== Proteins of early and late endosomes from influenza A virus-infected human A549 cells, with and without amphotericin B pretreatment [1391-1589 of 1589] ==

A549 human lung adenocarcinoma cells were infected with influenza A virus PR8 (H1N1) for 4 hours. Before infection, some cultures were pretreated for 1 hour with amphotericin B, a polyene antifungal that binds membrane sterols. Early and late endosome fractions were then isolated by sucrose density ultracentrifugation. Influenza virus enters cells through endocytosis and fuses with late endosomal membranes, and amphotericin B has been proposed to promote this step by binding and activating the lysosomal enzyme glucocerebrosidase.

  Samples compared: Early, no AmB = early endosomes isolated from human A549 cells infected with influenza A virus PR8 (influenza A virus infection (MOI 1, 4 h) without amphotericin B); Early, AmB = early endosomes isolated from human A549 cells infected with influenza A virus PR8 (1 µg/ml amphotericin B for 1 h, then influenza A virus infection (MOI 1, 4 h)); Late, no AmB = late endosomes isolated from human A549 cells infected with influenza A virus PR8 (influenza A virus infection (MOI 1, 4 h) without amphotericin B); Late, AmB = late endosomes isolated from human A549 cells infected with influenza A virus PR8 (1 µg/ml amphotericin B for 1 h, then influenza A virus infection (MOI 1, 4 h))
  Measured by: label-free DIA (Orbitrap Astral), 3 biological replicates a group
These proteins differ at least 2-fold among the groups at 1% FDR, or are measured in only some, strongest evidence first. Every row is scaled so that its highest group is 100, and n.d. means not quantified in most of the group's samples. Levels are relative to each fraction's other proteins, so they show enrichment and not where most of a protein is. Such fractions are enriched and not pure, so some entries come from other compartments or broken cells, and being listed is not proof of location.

FARP2: Early, no AmB = 100, Early, AmB = 84, Late, no AmB = 62, Late, AmB = 49; DNAJC1: Early, no AmB = 100, Early, AmB = 78, Late, no AmB = 60, Late, AmB = 50; PRPF3: Early, no AmB = 100, Early, AmB = 88, Late, no AmB = 45, Late, AmB = 46; ARMC10: Early, no AmB = 100, Early, AmB = 77, Late, no AmB = 73, Late, AmB = 50; CLSTN1: Early, no AmB = 100, Early, AmB = 96, Late, no AmB = 65, Late, AmB = 43; OSBPL10: Early, no AmB = 46, Early, AmB = 46, Late, no AmB = 100, Late, AmB = 71; PRDX4: Early, no AmB = 50, Early, AmB = 39, Late, no AmB = 92, Late, AmB = 100; RASSF7: Early, no AmB = 85, Early, AmB = 100, Late, no AmB = 41, Late, AmB = 54; SH3BP4: Early, no AmB = 100, Early, AmB = 93, Late, no AmB = 52, Late, AmB = 47.
PARD6G: Early, no AmB = 100, Early, AmB = 82, Late, no AmB = 53, Late, AmB = 40; KPTN: Early, no AmB = 37, Early, AmB = 46, Late, no AmB = 100, Late, AmB = 73; RP9: Early, no AmB = 98, Early, AmB = 100, Late, no AmB = 71, Late, AmB = 40; TNK2: Early, no AmB = 99, Early, AmB = 100, Late, no AmB = 44, Late, AmB = 57; AP1S1: Early, no AmB = 56, Early, AmB = 49, Late, no AmB = 100, Late, AmB = 84; LYPLA1: Early, no AmB = 48, Early, AmB = 55, Late, no AmB = 87, Late, AmB = 100; SLC35A5: Early, no AmB = 42, Early, AmB = 44, Late, no AmB = 100, Late, AmB = 68; PCYOX1L: Early, no AmB = 53, Early, AmB = 36, Late, no AmB = 100, Late, AmB = 94; BNIP3: Early, no AmB = 48, Early, AmB = 52, Late, no AmB = 83, Late, AmB = 100.
PSMB10: Early, no AmB = 39, Early, AmB = 60, Late, no AmB = 100, Late, AmB = 93; TYMP: Early, no AmB = 42, Early, AmB = 45, Late, no AmB = 91, Late, AmB = 100; ESCO2: Early, no AmB = 40, Early, AmB = 41, Late, no AmB = 79, Late, AmB = 100; ZNF207: Early, no AmB = 100, Early, AmB = 89, Late, no AmB = 57, Late, AmB = 50; ARMH3: Early, no AmB = 90, Early, AmB = 100, Late, no AmB = 48, Late, AmB = 40; PLEKHG2: Early, no AmB = 100, Early, AmB = 100, Late, no AmB = 45, Late, AmB = 58; NAT14: Early, no AmB = 100, Early, AmB = 82, Late, no AmB = 83, Late, AmB = 41; WFS1: Early, no AmB = 100, Early, AmB = 78, Late, no AmB = 69, Late, AmB = 50; RPL27A: Early, no AmB = 92, Early, AmB = 100, Late, no AmB = 55, Late, AmB = 49.
PIP5K1A: Early, no AmB = 100, Early, AmB = 90, Late, no AmB = 49, Late, AmB = 55; OSTC: Early, no AmB = 100, Early, AmB = 81, Late, no AmB = 37, Late, AmB = 42; PDGFRL: Early, no AmB = 100, Early, AmB = 98, Late, no AmB = 41, Late, AmB = 53; DHX16: Early, no AmB = 100, Early, AmB = 96, Late, no AmB = 49, Late, AmB = 48; MAGI3: Early, no AmB = 100, Early, AmB = 98, Late, no AmB = 48, Late, AmB = 59; LUC7L: Early, no AmB = 100, Early, AmB = 93, Late, no AmB = 47, Late, AmB = 48; BCAS2: Early, no AmB = 100, Early, AmB = 84, Late, no AmB = 59, Late, AmB = 40; SF3B4: Early, no AmB = 98, Early, AmB = 100, Late, no AmB = 59, Late, AmB = 45; EIF2D: Early, no AmB = 84, Early, AmB = 100, Late, no AmB = 53, Late, AmB = 41.
PROS1: Early, no AmB = 91, Early, AmB = 60, Late, no AmB = 100, Late, AmB = 41; SYTL3: Early, no AmB = 50, Early, AmB = 43, Late, no AmB = 66, Late, AmB = 100; RPS21: Early, no AmB = 78, Early, AmB = 100, Late, no AmB = 42, Late, AmB = 64; ALDH6A1: Early, no AmB = 52, Early, AmB = 39, Late, no AmB = 78, Late, AmB = 100; PHF23: Early, no AmB = 100, Early, AmB = 80, Late, no AmB = 49, Late, AmB = 44; ARID1B: Early, no AmB = 39, Early, AmB = 38, Late, no AmB = 100, Late, AmB = 49; B4GALT3: Early, no AmB = 99, Early, AmB = 100, Late, no AmB = 46, Late, AmB = 45; DIABLO: Early, no AmB = 100, Early, AmB = 66, Late, no AmB = 63, Late, AmB = 49; LRRFIP2: Early, no AmB = 82, Early, AmB = 100, Late, no AmB = 47, Late, AmB = 52.
GPRIN2: Early, no AmB = 100, Early, AmB = 77, Late, no AmB = 63, Late, AmB = 44; LMTK3: Early, no AmB = 52, Early, AmB = 39, Late, no AmB = 66, Late, AmB = 100; BPTF: Early, no AmB = 42, Early, AmB = 44, Late, no AmB = 97, Late, AmB = 100; GALNT13: Early, no AmB = 100, Early, AmB = 99, Late, no AmB = 65, Late, AmB = 50; PARP16: Early, no AmB = 100, Early, AmB = 71, Late, no AmB = 69, Late, AmB = 46; CTDSPL2: Early, no AmB = 50, Early, AmB = 43, Late, no AmB = 100, Late, AmB = 69; GNB1: Early, no AmB = 64, Early, AmB = 49, Late, no AmB = 100, Late, AmB = 100; PXMP3: Early, no AmB = 100, Early, AmB = 81, Late, no AmB = 42, Late, AmB = 44; SNX12: Early, no AmB = 100, Early, AmB = 76, Late, no AmB = 43, Late, AmB = 56.
RBIS: Early, no AmB = 100, Early, AmB = 88, Late, no AmB = 40, Late, AmB = 41; ACOX1: Early, no AmB = 100, Early, AmB = 78, Late, no AmB = 55, Late, AmB = 47; ZCCHC4: Early, no AmB = 100, Early, AmB = 97, Late, no AmB = 50, Late, AmB = 44; MTARC2: Early, no AmB = 100, Early, AmB = 69, Late, no AmB = 45, Late, AmB = 50; HPRT1: Early, no AmB = 50, Early, AmB = 56, Late, no AmB = 89, Late, AmB = 100; NOC2L: Early, no AmB = 100, Early, AmB = 73, Late, no AmB = 53, Late, AmB = 42; GTF2A2: Early, no AmB = n.d., Early, AmB = 43, Late, no AmB = 100, Late, AmB = 98; EXOC1: Early, no AmB = 100, Early, AmB = 83, Late, no AmB = 46, Late, AmB = 51; TULP3: Early, no AmB = 100, Early, AmB = 75, Late, no AmB = 38, Late, AmB = 52.
KHNYN: Early, no AmB = 44, Early, AmB = 60, Late, no AmB = 99, Late, AmB = 100; DDHD1: Early, no AmB = 53, Early, AmB = 44, Late, no AmB = 100, Late, AmB = 100; CHML: Early, no AmB = 43, Early, AmB = 62, Late, no AmB = 88, Late, AmB = 100; DDB2: Early, no AmB = 46, Early, AmB = 40, Late, no AmB = 99, Late, AmB = 100; CHST11: Early, no AmB = 100, Early, AmB = 87, Late, no AmB = 61, Late, AmB = 39; Large ribosomal subunit protein uL18 (Q59GX9): Early, no AmB = 82, Early, AmB = 100, Late, no AmB = 41, Late, AmB = 55; YTHDF2: Early, no AmB = 100, Early, AmB = 97, Late, no AmB = 49, Late, AmB = 57; HAL: Early, no AmB = 47, Early, AmB = 41, Late, no AmB = 97, Late, AmB = 100; PGM2: Early, no AmB = 46, Early, AmB = 48, Late, no AmB = 74, Late, AmB = 100.
B3GNT2: Early, no AmB = 100, Early, AmB = 80, Late, no AmB = 68, Late, AmB = 49; NME4: Early, no AmB = 40, Early, AmB = 54, Late, no AmB = 100, Late, AmB = 79; NQO2: Early, no AmB = 45, Early, AmB = 49, Late, no AmB = 60, Late, AmB = 100; EP400: Early, no AmB = 46, Early, AmB = 46, Late, no AmB = 98, Late, AmB = 100; SELENON: Early, no AmB = 100, Early, AmB = 70, Late, no AmB = 54, Late, AmB = 39; ACOT8: Early, no AmB = 100, Early, AmB = 80, Late, no AmB = 60, Late, AmB = 47; HTATSF1: Early, no AmB = 85, Early, AmB = 100, Late, no AmB = 59, Late, AmB = 39; TENM3: Early, no AmB = 100, Early, AmB = 82, Late, no AmB = 69, Late, AmB = 49; SMARCB1: Early, no AmB = 55, Early, AmB = 50, Late, no AmB = 95, Late, AmB = 100.
KAT7: Early, no AmB = 66, Early, AmB = 48, Late, no AmB = 100, Late, AmB = 67; AFAP1L2: Early, no AmB = 96, Early, AmB = 100, Late, no AmB = 46, Late, AmB = 53; SORD: Early, no AmB = 50, Early, AmB = 73, Late, no AmB = 75, Late, AmB = 100; CCM2: Early, no AmB = 100, Early, AmB = 75, Late, no AmB = 46, Late, AmB = 42; NCCRP1: Early, no AmB = 46, Early, AmB = 40, Late, no AmB = 100, Late, AmB = 67; RPL30: Early, no AmB = 100, Early, AmB = 91, Late, no AmB = 48, Late, AmB = 50; CHD4: Early, no AmB = 48, Early, AmB = 49, Late, no AmB = 100, Late, AmB = 77; GLRX: Early, no AmB = 72, Early, AmB = 48, Late, no AmB = 100, Late, AmB = 97; DDX39B: Early, no AmB = 87, Early, AmB = 100, Late, no AmB = 49, Late, AmB = 42.
FXR2: Early, no AmB = 100, Early, AmB = 87, Late, no AmB = 58, Late, AmB = 42; DHX8: Early, no AmB = 100, Early, AmB = 81, Late, no AmB = 50, Late, AmB = 46; ALDH4A1: Early, no AmB = 57, Early, AmB = 46, Late, no AmB = 100, Late, AmB = 94; RIF1: Early, no AmB = 44, Early, AmB = 42, Late, no AmB = 100, Late, AmB = 75; GTF2E2: Early, no AmB = 90, Early, AmB = 100, Late, no AmB = 43, Late, AmB = 46; NMT1: Early, no AmB = 94, Early, AmB = 100, Late, no AmB = 50, Late, AmB = 50; ANKRD13A: Early, no AmB = 50, Early, AmB = 48, Late, no AmB = 100, Late, AmB = 91; SEC24D: Early, no AmB = 100, Early, AmB = 93, Late, no AmB = 50, Late, AmB = 49; PPP1CC: Early, no AmB = 99, Early, AmB = 100, Late, no AmB = 48, Late, AmB = 71.
JMY: Early, no AmB = 41, Early, AmB = 46, Late, no AmB = 63, Late, AmB = 100; YIPF5: Early, no AmB = 100, Early, AmB = 99, Late, no AmB = 57, Late, AmB = 46; RPL7L1: Early, no AmB = 94, Early, AmB = 100, Late, no AmB = 52, Late, AmB = 42; RRP8: Early, no AmB = 92, Early, AmB = 100, Late, no AmB = 46, Late, AmB = 53; TXNDC17: Early, no AmB = 41, Early, AmB = 40, Late, no AmB = 96, Late, AmB = 100; UNC5D: Early, no AmB = 92, Early, AmB = 100, Late, no AmB = 48, Late, AmB = 60; SMCHD1: Early, no AmB = 55, Early, AmB = 48, Late, no AmB = 100, Late, AmB = 81; PLA2G4E: Early, no AmB = 52, Early, AmB = 45, Late, no AmB = 95, Late, AmB = 100; MMP24: Early, no AmB = 47, Early, AmB = 54, Late, no AmB = 76, Late, AmB = 100.
MTX2: Early, no AmB = 71, Early, AmB = 46, Late, no AmB = 100, Late, AmB = 68; PRPF4: Early, no AmB = 100, Early, AmB = 83, Late, no AmB = 64, Late, AmB = 48; SLC25A10: Early, no AmB = 53, Early, AmB = 49, Late, no AmB = 100, Late, AmB = 67; CALM1/CALM2/CALM3: Early, no AmB = 100, Early, AmB = 98, Late, no AmB = 44, Late, AmB = 65; ALKBH5: Early, no AmB = 100, Early, AmB = 96, Late, no AmB = 47, Late, AmB = 52; REPS1: Early, no AmB = 100, Early, AmB = 75, Late, no AmB = 48, Late, AmB = 56; FAM89A: Early, no AmB = 100, Early, AmB = 58, Late, no AmB = 70, Late, AmB = 42; PRICKLE2: Early, no AmB = 100, Early, AmB = 82, Late, no AmB = 49, Late, AmB = 47; RBM25: Early, no AmB = 100, Early, AmB = 98, Late, no AmB = 72, Late, AmB = 49.
MED25: Early, no AmB = 70, Early, AmB = 53, Late, no AmB = 100, Late, AmB = 49; AKAP13: Early, no AmB = 93, Early, AmB = 100, Late, no AmB = 59, Late, AmB = 48; EXD2: Early, no AmB = 100, Early, AmB = 85, Late, no AmB = 62, Late, AmB = 45; APPL1: Early, no AmB = 48, Early, AmB = 58, Late, no AmB = 77, Late, AmB = 100; RPS4Y1: Early, no AmB = 90, Early, AmB = 100, Late, no AmB = 41, Late, AmB = 57; BCL2L1: Early, no AmB = 55, Early, AmB = 49, Late, no AmB = 100, Late, AmB = 63; RYR1: Early, no AmB = 41, Early, AmB = 49, Late, no AmB = 100, Late, AmB = 42; PRKRA: Early, no AmB = 100, Early, AmB = 85, Late, no AmB = 69, Late, AmB = 43; TXNDC15: Early, no AmB = 100, Early, AmB = 79, Late, no AmB = 71, Late, AmB = 46.
PHIP: Early, no AmB = 47, Early, AmB = 47, Late, no AmB = 95, Late, AmB = 100; RPS23: Early, no AmB = 83, Early, AmB = 100, Late, no AmB = 49, Late, AmB = 42; ITM2C: Early, no AmB = 97, Early, AmB = 100, Late, no AmB = 54, Late, AmB = 48; SDK2: Early, no AmB = 100, Early, AmB = 75, Late, no AmB = 62, Late, AmB = 49; UBE2J1: Early, no AmB = 100, Early, AmB = 79, Late, no AmB = 74, Late, AmB = 47; CADM4: Early, no AmB = 100, Early, AmB = 79, Late, no AmB = 56, Late, AmB = 47; CTDSP1: Early, no AmB = 59, Early, AmB = 48, Late, no AmB = 100, Late, AmB = 90; WRAP73: Early, no AmB = 45, Early, AmB = 58, Late, no AmB = 100, Late, AmB = 98; MTA1: Early, no AmB = 51, Early, AmB = 48, Late, no AmB = 100, Late, AmB = 93.
TOE1: Early, no AmB = 95, Early, AmB = 100, Late, no AmB = 43, Late, AmB = n.d.; PDE6D: Early, no AmB = 49, Early, AmB = 56, Late, no AmB = 98, Late, AmB = 100; GSDMA: Early, no AmB = 48, Early, AmB = 43, Late, no AmB = 100, Late, AmB = 94; HSDL1: Early, no AmB = 100, Early, AmB = 78, Late, no AmB = 57, Late, AmB = 45; VRK2: Early, no AmB = 100, Early, AmB = 81, Late, no AmB = 56, Late, AmB = 47; TFG: Early, no AmB = 54, Early, AmB = 45, Late, no AmB = 92, Late, AmB = 100; PHF2: Early, no AmB = 67, Early, AmB = 44, Late, no AmB = 100, Late, AmB = 67; PPIL2: Early, no AmB = 87, Early, AmB = 100, Late, no AmB = 63, Late, AmB = 44; EIF1B/EIF1: Early, no AmB = 76, Early, AmB = 100, Late, no AmB = 45, Late, AmB = 53.
FOXK2: Early, no AmB = 49, Early, AmB = 49, Late, no AmB = 100, Late, AmB = 84; CST6: Early, no AmB = 52, Early, AmB = 46, Late, no AmB = 96, Late, AmB = 100; SMARCA2: Early, no AmB = 63, Early, AmB = 47, Late, no AmB = 99, Late, AmB = 100; PAK1IP1: Early, no AmB = 100, Early, AmB = 83, Late, no AmB = 89, Late, AmB = 44; C6orf120: Early, no AmB = 100, Early, AmB = 87, Late, no AmB = 66, Late, AmB = 46; PAXX: Early, no AmB = 44, Early, AmB = 54, Late, no AmB = 69, Late, AmB = 100; TAB2: Early, no AmB = 100, Early, AmB = 88, Late, no AmB = 50, Late, AmB = 44; PACC1: Early, no AmB = 100, Early, AmB = 76, Late, no AmB = 63, Late, AmB = 49; PGM3: Early, no AmB = 49, Early, AmB = 76, Late, no AmB = 71, Late, AmB = 100.
TRIP6: Early, no AmB = 100, Early, AmB = 84, Late, no AmB = 50, Late, AmB = 58; SHARPIN: Early, no AmB = 50, Early, AmB = 62, Late, no AmB = 67, Late, AmB = 100; RTN4IP1: Early, no AmB = 47, Early, AmB = 45, Late, no AmB = 94, Late, AmB = 100; NSD3: Early, no AmB = 48, Early, AmB = 50, Late, no AmB = 100, Late, AmB = 74; DEK: Early, no AmB = 57, Early, AmB = 49, Late, no AmB = 100, Late, AmB = 73; ENGASE: Early, no AmB = 83, Early, AmB = 100, Late, no AmB = 44, Late, AmB = 57; WASF2: Early, no AmB = 100, Early, AmB = 96, Late, no AmB = 49, Late, AmB = 73; NFIC: Early, no AmB = 59, Early, AmB = 48, Late, no AmB = 85, Late, AmB = 100; TP53BP1: Early, no AmB = 46, Early, AmB = 46, Late, no AmB = 100, Late, AmB = 82.
HAS3: Early, no AmB = 55, Early, AmB = 46, Late, no AmB = 77, Late, AmB = 100; EXPH5: Early, no AmB = 49, Early, AmB = 53, Late, no AmB = 100, Late, AmB = 89; TRRAP: Early, no AmB = 58, Early, AmB = 50, Late, no AmB = 100, Late, AmB = 89; NUB1: Early, no AmB = 49, Early, AmB = 57, Late, no AmB = 58, Late, AmB = 100; SYNGR3: Early, no AmB = 54, Early, AmB = 48, Late, no AmB = 100, Late, AmB = 67; SMARCE1: Early, no AmB = 63, Early, AmB = 49, Late, no AmB = 100, Late, AmB = 80; RIPK2: Early, no AmB = 48, Early, AmB = 73, Late, no AmB = 100, Late, AmB = 76; SUCLA2: Early, no AmB = 49, Early, AmB = 53, Late, no AmB = 73, Late, AmB = 100; CYSTM1: Early, no AmB = 73, Early, AmB = 49, Late, no AmB = 91, Late, AmB = 100.
GALNT18: Early, no AmB = 100, Early, AmB = 90, Late, no AmB = 55, Late, AmB = 46; GPX1: Early, no AmB = 46, Early, AmB = 45, Late, no AmB = 96, Late, AmB = 100; ARV1: Early, no AmB = 58, Early, AmB = 45, Late, no AmB = 100, Late, AmB = 71; RHPN1: Early, no AmB = 100, Early, AmB = 67, Late, no AmB = 48, Late, AmB = 57; MAT2A: Early, no AmB = 46, Early, AmB = 56, Late, no AmB = 90, Late, AmB = 100; ACADS: Early, no AmB = 46, Early, AmB = 52, Late, no AmB = 100, Late, AmB = 94; CDK5RAP2: Early, no AmB = 78, Early, AmB = 100, Late, no AmB = 57, Late, AmB = 47; ASL: Early, no AmB = 49, Early, AmB = 50, Late, no AmB = 79, Late, AmB = 100; A2ML1: Early, no AmB = 57, Early, AmB = 47, Late, no AmB = 100, Late, AmB = 90.
CWF19L1: Early, no AmB = 91, Early, AmB = 100, Late, no AmB = 58, Late, AmB = 49; MICU2: Early, no AmB = 100, Early, AmB = 58, Late, no AmB = 47, Late, AmB = 47; CYB5A: Early, no AmB = 65, Early, AmB = 50, Late, no AmB = 100, Late, AmB = 68; SLC35C2: Early, no AmB = 48, Early, AmB = 56, Late, no AmB = 100, Late, AmB = 51; RING1: Early, no AmB = 100, Early, AmB = 50, Late, no AmB = 72, Late, AmB = 47; SLC9A8: Early, no AmB = 51, Early, AmB = 50, Late, no AmB = 100, Late, AmB = 60; TEX10: Early, no AmB = 86, Early, AmB = 100, Late, no AmB = 47, Late, AmB = 48; IMP3: Early, no AmB = 100, Early, AmB = 74, Late, no AmB = 62, Late, AmB = 48; CFB: Early, no AmB = 71, Early, AmB = 49, Late, no AmB = 100, Late, AmB = 80.
MTM1: Early, no AmB = 100, Early, AmB = 89, Late, no AmB = 50, Late, AmB = n.d.; NCLN: Early, no AmB = 100, Early, AmB = 74, Late, no AmB = 63, Late, AmB = 48; MBD2: Early, no AmB = 48, Early, AmB = 67, Late, no AmB = 100, Late, AmB = 90; PCCB: Early, no AmB = 48, Early, AmB = 56, Late, no AmB = 83, Late, AmB = 100; FEN1: Early, no AmB = 89, Early, AmB = 100, Late, no AmB = 76, Late, AmB = 50; NMRAL1: Early, no AmB = 49, Early, AmB = 52, Late, no AmB = 86, Late, AmB = 100; PUM2: Early, no AmB = 90, Early, AmB = 100, Late, no AmB = 50, Late, AmB = 66; STRBP: Early, no AmB = 100, Early, AmB = 93, Late, no AmB = 100, Late, AmB = 49; MISP3: Early, no AmB = 100, Early, AmB = 89, Late, no AmB = n.d., Late, AmB = n.d..
RFLNB: Early, no AmB = 100, Early, AmB = 100, Late, no AmB = n.d., Late, AmB = n.d..